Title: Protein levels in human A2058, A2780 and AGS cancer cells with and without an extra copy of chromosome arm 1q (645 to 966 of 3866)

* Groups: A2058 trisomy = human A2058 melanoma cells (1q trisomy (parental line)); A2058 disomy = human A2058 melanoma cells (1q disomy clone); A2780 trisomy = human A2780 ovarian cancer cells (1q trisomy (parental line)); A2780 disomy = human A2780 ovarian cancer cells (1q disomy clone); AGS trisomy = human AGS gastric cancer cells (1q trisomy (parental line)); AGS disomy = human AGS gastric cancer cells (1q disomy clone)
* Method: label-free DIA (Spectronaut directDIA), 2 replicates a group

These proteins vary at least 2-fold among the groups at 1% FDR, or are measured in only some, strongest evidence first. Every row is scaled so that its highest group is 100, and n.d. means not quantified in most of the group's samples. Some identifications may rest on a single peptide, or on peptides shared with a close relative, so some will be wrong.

gene_name	accession	A2058 trisomy	A2058 disomy	A2780 trisomy	A2780 disomy	AGS trisomy	AGS disomy
PLXNA2	O75051	n.d.	4	n.d.	n.d.	100	71
SRCIN1	Q9C0H9	n.d.	n.d.	61	100	n.d.	4
RHOBTB3	O94955	18	45	33	17	100	83
PXN	P49023	58	100	13	28	55	77
MOCOS	Q96EN8	100	59	6	11	11	10
CTNND1	O60716	40	37	24	25	100	92
CAPNS1	P04632	25	36	20	26	100	94
ETFA	P13804	100	91	85	88	23	26
AGA	P20933	100	56	15	13	100	94
ATM	Q13315	100	66	80	82	22	26
ARHGEF2	Q92974	100	83	42	32	37	24
CDKN1C	P49918	44	18	7	100	18	n.d.
SOD2	P04179	24	100	27	23	25	25
CNPY4	Q8N129	88	83	100	90	21	36
DPF2	Q92785	100	84	20	22	90	84
BMP1	P13497	17	42	13	9	50	100
CAV1	Q03135	22	100	3	11	n.d.	n.d.
BCL2L1	Q07817	28	34	24	21	76	100
LRRFIP1	Q32MZ4	82	78	26	21	100	89
PIK3C2A	O00443	32	25	78	75	100	98
ZMIZ1	Q9ULJ6	70	100	15	10	81	57
ARHGEF5	Q12774	15	5	11	4	85	100
GATM	P50440	18	16	9	15	100	81
KIRREL1	Q96J84	90	100	71	52	n.d.	9
SH3PXD2A	Q5TCZ1	100	85	7	n.d.	n.d.	n.d.
PTGR3	Q8N4Q0	100	86	54	50	18	21
STXBP5	Q5T5C0	94	78	26	19	100	99
PML	P29590	59	100	20	20	42	44
PLEKHB2	Q96CS7	30	100	n.d.	n.d.	n.d.	6
WARS1	P23381	100	60	18	26	31	51
PYCARD	Q9ULZ3	50	37	8	100	3	9
ARMCX3	Q9UH62	25	20	97	100	22	32
DNMT3A	Q9Y6K1	55	19	100	77	68	50
BTD	P43251	100	58	15	15	45	31
PLBD1	Q6P4A8	4	n.d.	3	6	94	100
TSTD1	Q8NFU3	27	4	25	25	100	58
TIMM21	Q9BVV7	56	60	100	80	16	22
ASPH	Q12797	33	100	22	14	14	17
DCAF5	Q96JK2	18	21	48	48	100	99
RAB32	Q13637	100	58	34	32	26	17
SHMT1	P34896	100	55	27	32	21	30
PLEKHA7	Q6IQ23	9	13	n.d.	10	67	100
PER3	P56645	n.d.	n.d.	86	100	6	n.d.
STXBP1	P61764	100	37	44	60	22	25
PLTP	P55058	21	16	87	100	37	42
MYO5A	Q9Y4I1	100	56	32	44	21	25
PPP3CA	Q08209	65	65	44	19	100	84
BCAR1	P56945	49	100	22	21	64	75
GSTT2B	P0CG30	18	28	100	98	26	20
LRRC14	Q15048	74	100	38	28	16	13
CCND1	P24385	33	20	12	25	96	100
PLOD2	O00469	49	100	14	17	24	24
UNC13D	Q70J99	8	45	9	9	100	81
MAPKAP1	Q9BPZ7	54	100	12	15	42	34
SSBP3	Q9BWW4	20	38	100	79	82	61
RAB13	P51153	92	100	38	18	48	39
RAB11FIP1	Q6WKZ4	32	23	51	51	94	100
RNF5	Q99942	49	100	11	9	27	30
NAV1	Q8NEY1	100	74	93	27	4	n.d.
TIMP2	P16035	100	89	12	14	17	36
TMEM164	Q5U3C3	100	39	34	22	12	8
RNF149	Q8NC42	32	100	33	35	20	21
NUDT10/NUDT11	Q8NFP7	9	6	12	8	34	100
FUCA1	P04066	58	82	15	28	79	100
OLR1	P78380	5	4	n.d.	n.d.	97	100
ZNF320	A2RRD8	6	n.d.	51	37	91	100
PCDH7	O60245	39	100	28	11	75	23
THY1	P04216	9	n.d.	97	100	n.d.	n.d.
IDUA	P35475	59	42	17	24	100	70
MUC1	P15941	n.d.	4	n.d.	20	100	54
DPP7	Q9UHL4	100	82	14	27	88	75
B4GALT1	P15291	34	65	19	21	100	98
ACOT1	Q86TX2	100	74	98	92	24	25
ATP11A	P98196	55	43	26	24	100	76
GRAMD1B	Q3KR37	78	100	15	15	33	42
SLC4A2	P04920	100	76	42	40	19	20
NHERF2	Q15599	64	100	21	26	43	49
CCDC85C	A6NKD9	26	20	85	69	100	91
GALK2	Q01415	99	100	53	62	24	22
ZNF185	O15231	6	19	100	49	n.d.	23
CST7	O76096	n.d.	11	n.d.	n.d.	44	100
TMEM51	Q9NW97	88	77	n.d.	16	97	100
ARID1A	O14497	86	79	33	23	100	95
GNG12	Q9UBI6	95	100	25	21	36	39
WDFY2	Q96P53	100	97	8	34	17	8
TSPAN15	O95858	25	10	22	47	100	97
SYK	P43405	6	20	13	n.d.	100	87
RABGAP1	Q9Y3P9	53	51	84	100	28	24
GANC	Q8TET4	8	n.d.	100	77	33	n.d.
LYRM2	Q9NU23	79	72	84	100	20	17
UBE2L6	O14933	24	47	28	100	28	29
PEPD	P12955	100	55	25	31	92	97
DDX60	Q8IY21	21	35	18	17	67	100
STAT3	P40763	94	88	22	40	100	98
BAIAP2L1	Q9UHR4	33	23	34	34	95	100
SH3BGRL3	Q9H299	39	90	14	24	100	99
ADSL	P30566	88	84	100	96	27	27
UGCG	Q16739	90	100	17	28	24	18
SACS	Q9NZJ4	100	51	76	52	18	21
GLS	O94925	47	41	25	28	41	100
TMEM65	Q6PI78	100	61	34	16	54	50
PLEKHO2	Q8TD55	100	63	25	22	23	26
LAPTM4B	Q86VI4	86	100	38	36	15	27
MAGI1	Q96QZ7	n.d.	9	60	60	100	87
BLVRB	P30043	18	22	30	34	100	88
RUFY3	Q7L099	21	16	39	100	28	22
DDX3Y	O15523	100	4	n.d.	n.d.	37	n.d.
DHX58	Q96C10	29	2	n.d.	28	41	100
PDLIM5	Q96HC4	44	60	29	26	100	82
ACADS	P16219	82	87	17	29	94	100
KLF5	Q13887	8	34	n.d.	n.d.	82	100
FHL1	Q13642	14	100	9	11	6	n.d.
FRMD6	Q96NE9	100	77	25	24	4	21
GALNT3	Q14435	11	14	n.d.	n.d.	100	77
RNFT1	Q5M7Z0	78	72	93	100	18	18
HGF	P14210	10	10	47	100	21	19
ATP9A	O75110	27	18	17	32	84	100
GPSM1	Q86YR5	34	17	43	32	100	13
TNFAIP8	O95379	23	32	14	12	95	100
PHLDA2	Q53GA4	97	94	9	n.d.	72	100
MSMO1	Q15800	24	15	23	16	43	100
EVA1A	Q9H8M9	37	100	n.d.	n.d.	n.d.	11
DYNC2I1	Q8WVS4	5	19	100	99	27	22
COL6A1	P12109	26	33	18	18	54	100
ALDH1A1	P00352	n.d.	24	13	100	n.d.	n.d.
MYH9	P35579	56	86	24	23	100	90
YTHDF1	Q9BYJ9	24	22	36	35	100	87
BACC1	Q8IXM2	21	24	100	82	43	34
PHYHD1	Q5SRE7	27	n.d.	100	79	15	8
FOXK2	Q01167	31	22	100	91	36	34
CAMKMT	Q7Z624	55	17	97	100	72	79
SLC12A7	Q9Y666	43	20	31	29	100	76
ETHE1	O95571	26	45	24	37	80	100
PDXP	Q96GD0	100	80	78	89	25	27
FNBP1L	Q5T0N5	27	27	22	21	100	78
HACE1	Q8IYU2	19	13	42	100	10	24
TIMMDC1	Q9NPL8	57	63	97	100	21	27
B4GALT5	O43286	15	29	6	17	80	100
GNB4	Q9HAV0	63	100	56	80	n.d.	8
ZCCHC3	Q9NUD5	33	21	100	92	36	29
GLT8D2	Q9H1C3	13	25	100	97	n.d.	6
LRPAP1	P30533	53	31	26	27	79	100
LRRC8D	Q7L1W4	100	82	18	28	35	34
SMPDL3B	Q92485	35	18	21	33	100	94
ARSA	P15289	74	100	18	38	76	55
ITPRID2	P28290	44	44	9	3	71	100
AKAP13	Q12802	52	58	28	23	93	100
HMGN2/HMGN3	P05204	47	100	12	5	28	35
FTL	P02792	41	92	19	19	100	52
PAGE4	O60829	n.d.	9	n.d.	n.d.	100	73
JPT1	Q9UK76	23	22	35	43	100	68
RILPL1	Q5EBL4	37	40	99	100	21	24
ATP2B4	P23634	100	44	33	18	85	69
FAM114A1	Q8IWE2	99	100	19	30	47	57
PRXL2B	Q8TBF2	60	44	18	21	98	100
EDRF1	Q3B7T1	76	60	88	100	23	26
BAIAP2L2	Q6UXY1	86	100	n.d.	17	98	6
ITPKB	P27987	100	25	16	14	27	36
MAN2A1	Q16706	28	41	28	28	100	91
CEP41	Q9BYV8	72	100	24	27	22	23
ANKRD10	Q9NXR5	100	51	25	10	47	35
MSH6	P52701	37	27	100	93	33	34
LIMA1	Q9UHB6	100	86	29	25	58	78
ZMYM3	Q14202	32	24	100	75	30	28
CDR2L	Q86X02	7	30	100	94	59	71
WASF1	Q92558	44	42	100	73	20	25
GNPAT	O15228	29	23	48	34	100	76
NDFIP1	Q9BT67	76	100	88	97	16	22
SCEL	O95171	18	22	10	8	55	100
TUT4	Q5TAX3	45	33	100	91	23	20
AKT3	Q9Y243	100	63	n.d.	n.d.	9	n.d.
FKBP7	Q9Y680	100	87	23	25	19	13
DPYSL3	Q14195	25	21	29	29	100	81
PTBP3	O95758	31	33	25	30	94	100
FAR1	Q8WVX9	31	25	68	61	100	86
PDE4D	Q08499	22	23	67	100	14	n.d.
CARMIL1	Q5VZK9	69	67	19	67	92	100
EFCAB2	Q5VUJ9	11	12	100	56	78	36
TBCD	Q9BTW9	35	24	100	95	41	30
SUCLG2	Q96I99	90	93	100	72	51	27
DYNC2H1	Q8NCM8	25	20	92	100	18	14
RELB	Q01201	46	100	18	23	38	41
ME1	P48163	71	100	32	35	9	13
SLIT2	O94813	n.d.	81	100	8	28	n.d.
TENT5A	Q96IP4	42	33	n.d.	9	43	100
GCLM	P48507	65	100	26	30	84	91
PSRC1	Q6PGN9	46	34	100	76	21	18
CDK2	P24941	100	41	33	32	25	26
NXN	Q6DKJ4	34	28	71	55	93	100
RAI14	Q9P0K7	100	79	22	20	41	65
CYFIP2	Q96F07	19	12	39	100	59	53
MMP1	P03956	21	80	7	5	4	100
PMEL	P40967	100	11	n.d.	6	n.d.	n.d.
COLGALT2	Q8IYK4	18	6	100	42	n.d.	n.d.
LMO4	P61968	15	10	100	71	25	18
CRACD	Q6ZU35	56	13	72	100	63	28
PSAP	P07602	99	100	20	28	54	75
CD99	P14209	49	19	41	40	100	61
TRIM56	Q9BRZ2	82	100	26	34	80	76
PDK4	Q16654	100	10	n.d.	n.d.	n.d.	n.d.
RNASET2	O00584	29	24	30	23	97	100
OMA1	Q96E52	80	100	95	97	39	16
WDHD1	O75717	40	27	100	87	66	67
PCSK6	P29122	64	7	24	26	76	100
IMPA1	P29218	100	78	64	67	26	27
ANXA11	P50995	38	32	27	42	100	98
MFSD10	Q14728	62	81	19	12	85	100
DNM1	Q05193	90	100	50	5	83	19
TUBA1C	Q9BQE3	64	85	20	31	92	100
NOSIP	Q9Y314	37	40	29	26	98	100
ZNFX1	Q9P2E3	32	45	23	22	68	100
SRC	P12931	70	50	27	30	78	100
FZD2	Q14332	16	30	81	100	40	37
CLTA	P09496	93	95	88	100	31	27
HSPB8	Q9UJY1	n.d.	14	n.d.	7	45	100
INPP1	P49441	70	100	11	11	24	44
DYNLL2	Q96FJ2	66	62	22	23	70	100
INPP5K	Q9BT40	90	100	15	26	43	48
ATAD2	Q6PL18	57	44	100	73	39	25
ARMCX2	Q7L311	9	23	97	100	19	18
LACTB	P83111	52	89	21	32	100	92
ABHD14B	Q96IU4	89	100	58	64	25	25
WDCP	Q9H6R7	23	32	97	100	13	19
ZNF888	P0CJ79	20	18	20	14	100	98
P4HA2	O15460	28	42	29	30	51	100
SIDT2	Q8NBJ9	23	21	89	100	36	31
SLC2A10	O95528	n.d.	11	64	100	16	23
IDH1	O75874	40	26	30	37	100	74
APOBEC3F	Q8IUX4	22	100	17	25	54	64
LCP1	P13796	46	100	10	n.d.	20	25
ADGRG1	Q9Y653	97	83	13	17	70	100
SMIM26	A0A096LP01	37	23	99	100	36	28
AFTPH	Q6ULP2	48	53	23	30	90	100
TNIP1	Q15025	30	100	28	31	23	27
KDM1B	Q8NB78	94	78	100	76	29	18
ARHGEF1	Q92888	100	99	29	29	34	36
TXNRD1	Q16881	68	100	24	27	26	31
MAGED2	Q9UNF1	41	42	100	80	25	37
NOL3	O60936	50	100	26	32	55	45
CYB5R1	Q9UHQ9	100	88	34	23	70	45
NPC1	O15118	36	100	19	19	35	42
H6PD	O95479	23	100	38	38	53	64
L1CAM	P32004	17	21	18	16	49	100
IGF2	P01344	42	100	7	11	42	52
PGM1	P36871	59	43	29	28	100	40
RHOC	P08134	35	45	22	31	85	100
BCAT2	O15382	27	26	58	63	100	78
EPB41	P11171	63	24	100	88	81	79
ACAD11	Q709F0	56	34	92	100	21	19
CTSV	O60911	80	100	42	51	18	28
TUFT1	Q9NNX1	49	4	53	28	100	83
PGS1	Q32NB8	61	100	54	57	16	26
FLRT3	Q9NZU0	30	15	n.d.	n.d.	100	68
ARHGAP27	Q6ZUM4	18	31	52	80	92	100
MCMBP	Q9BTE3	60	64	99	100	28	27
NBEAL2	Q6ZNJ1	49	55	21	26	100	78
PFKFB2	O60825	31	28	42	36	100	65
RAP2B	P61225	69	79	29	22	92	100
CUTA	O60888	92	100	43	42	17	22
PSME1	Q06323	52	60	24	28	100	67
ADAM9	Q13443	21	31	25	23	100	82
FTH1	P02794	44	100	15	19	20	26
FECH	P22830	80	70	87	100	25	29
TAX1BP3	O14907	27	36	27	26	100	86
LRP8	Q14114	63	100	44	36	28	14
CTPS1	P17812	26	25	38	100	24	23
NRP1	O14786	9	100	n.d.	7	6	6
IFT88	Q13099	16	13	28	32	14	100
CC2D1A	Q6P1N0	49	41	28	35	100	92
SNX16	P57768	31	22	100	78	26	19
TLCD4	Q96MV1	59	14	100	91	31	25
TIMM8B	Q9Y5J9	42	33	93	100	21	22
PCDH11X/PCDH11Y	Q9BZA7	57	29	93	100	26	19
GPRC5C	Q9NQ84	5	27	4	13	100	85
GPC4	O75487	3	n.d.	100	25	30	28
MMRN1	Q13201	26	13	93	100	6	n.d.
TPRG1L	Q5T0D9	34	35	18	58	100	85
B3GNT2	Q9NY97	18	24	10	19	94	100
MVD	P53602	47	25	42	36	63	100
DUSP23	Q9BVJ7	100	68	12	n.d.	33	n.d.
NUDT14	O95848	17	20	24	30	98	100
RPS27L	Q71UM5	28	45	34	57	85	100
FKBP11	Q9NYL4	39	100	4	n.d.	n.d.	n.d.
WDR81	Q562E7	100	54	23	28	22	23
PTS	Q03393	34	26	100	69	26	36
CCDC88A	Q3V6T2	79	61	100	99	21	18
FAM83G	A6ND36	21	26	n.d.	7	100	96
RILP	Q96NA2	9	15	n.d.	11	100	45
VAV2	P52735	48	63	18	28	78	100
PDZD11	Q5EBL8	32	28	18	51	100	83
PHLDB1	Q86UU1	100	82	71	88	25	37
ST3GAL4	Q11206	100	65	12	9	6	22
GABARAPL2	P60520	60	67	80	100	26	41
SMPD1	P17405	100	66	21	23	66	69
SLC7A5	Q01650	100	61	25	18	30	40
SLC25A40	Q8TBP6	100	89	46	36	26	19
MTFR2	Q6P444	31	25	100	95	45	29
SEC14L2	O76054	94	100	17	26	48	52
DDX59	Q5T1V6	34	29	100	53	32	18
MEF2D	Q14814	82	66	100	71	33	20
SDC1	P18827	36	27	100	53	18	24
P3H3	Q8IVL6	96	100	52	51	5	15
CYB5A	P00167	43	41	18	16	65	100
SEMA3C	Q99985	54	74	20	100	31	21
TIGD5	Q53EQ6	35	81	14	16	60	100
CCPG1	Q9ULG6	31	100	21	16	24	28
EFNB2	P52799	43	57	20	13	65	100
RBMS2	Q15434	39	63	21	22	64	100
PLAAT3	P53816	55	28	7	20	100	47
FBXL18	Q96ME1	86	100	26	33	74	80
HS1BP3	Q53T59	60	45	85	100	30	27
WWC2	Q6AWC2	26	25	65	100	23	22
TRIM2	Q9C040	100	31	22	31	23	22
ARPC1A	Q92747	35	47	30	32	97	100
UTS2	O95399	100	n.d.	5	n.d.	n.d.	n.d.
HFE	Q30201	68	100	11	5	n.d.	n.d.
CCN1	O00622	28	100	16	31	20	41
PEA15	Q15121	100	96	22	20	74	87
GALM	Q96C23	14	n.d.	34	39	100	71
FUCA2	Q9BTY2	65	74	25	35	89	100
GPCPD1	Q9NPB8	31	48	38	100	n.d.	12
TMX3	Q96JJ7	54	100	37	32	19	23